# Proteome of procyclic Trypanosoma brucei parental cells and glycosomal PPDK, PEPCK and GPDH mutant lines

Procyclic-form Trypanosoma brucei, the insect-stage parasite, was grown in culture, and whole-cell extracts were compared across the parental line and mutants lacking key glycosomal enzymes. Pyruvate phosphate dikinase (PPDK) and phosphoenolpyruvate carboxykinase (PEPCK) help keep the ATP/ADP balance inside glycosomes, the peroxisome-related organelles that hold glycolysis. Glycerol-3-phosphate dehydrogenase (GPDH) helps keep the NADH/NAD+ balance there. The lines are single PPDK or PEPCK knockouts, the double knockout, and the double knockout with GPDH knocked down by tetracycline-induced RNAi.

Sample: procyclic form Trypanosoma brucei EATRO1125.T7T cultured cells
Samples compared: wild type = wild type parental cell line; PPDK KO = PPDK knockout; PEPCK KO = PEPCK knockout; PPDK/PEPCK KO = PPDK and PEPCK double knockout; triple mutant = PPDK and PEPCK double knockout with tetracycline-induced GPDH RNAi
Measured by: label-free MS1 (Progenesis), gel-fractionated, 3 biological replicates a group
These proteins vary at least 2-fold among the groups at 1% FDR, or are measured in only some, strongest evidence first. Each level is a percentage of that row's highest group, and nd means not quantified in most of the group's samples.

| id | description | wild type | PPDK KO | PEPCK KO | PPDK/PEPCK KO | triple mutant |
| --- | --- | --- | --- | --- | --- | --- |
| Tb927.2.4210:mRNA-p1 | Phosphoenolpyruvate carboxykinase | 82 | 100 | 2 | 2 | 1 |
| Tb927.11.6280:mRNA-p1 | pyruvate phosphate dikinase | 99 | 2 | 100 | 2 | 2 |
| Tb927.9.14570:mRNA-p1 | leucine-rich repeat protein (LRRP), putative | <1 | 1 | 1 | 100 | 3 |
| Tb927.11.4380:mRNA-p1 | ATP-dependent RNA helicase, putative | 2 | 2 | 2 | 2 | 100 |
| Tb927.8.3530:mRNA-p1 | glycerol-3-phosphate dehydrogenase | 67 | 100 | 60 | 90 | 3 |
| Tb927.10.12510:mRNA-p1 | P-type H+-ATPase, putative | 8 | 70 | 11 | 100 | 89 |
| Tb927.5.4560:mRNA-p1 | guanine deaminase, putative | 83 | 100 | 64 | 68 | 10 |
| Tb927.11.9120:mRNA-p1 | SNF2 family N-terminal domain/Ring finger domain containing protein, putative | 6 | 8 | 17 | 100 | 20 |
| Tb927.11.7290:mRNA-p1 | pantothenate kinase subunit, putative | 100 | 91 | 20 | 12 | 12 |
| Tb927.5.930:mRNA-p1 | NADH-dependent fumarate reductase | 96 | 100 | 54 | 59 | 12 |
| Tb927.9.4200:mRNA-p1 | fatty acyl CoA synthetase 2 | 100 | 74 | 10 | 27 | 14 |
| Tb927.11.14730:mRNA-p1 | Metalloprotease M41 FtsH, putative | 99 | 44 | 100 | 42 | 46 |

PEPCK, PPDK and GPDH are each lowest in the lines engineered to lose them. The glycosomal NADH-dependent fumarate reductase is much lower in the GPDH-knockdown triple mutant and intermediate in the PEPCK single and PPDK/PEPCK double knockouts. This fits a gene rearrangement at its locus that is selected when PEPCK is missing. Each mutant line went through its own drug selection and growth in culture, so proteins that peak in only one line, such as a leucine-rich repeat protein or an RNA helicase, may reflect clonal differences rather than the engineered changes.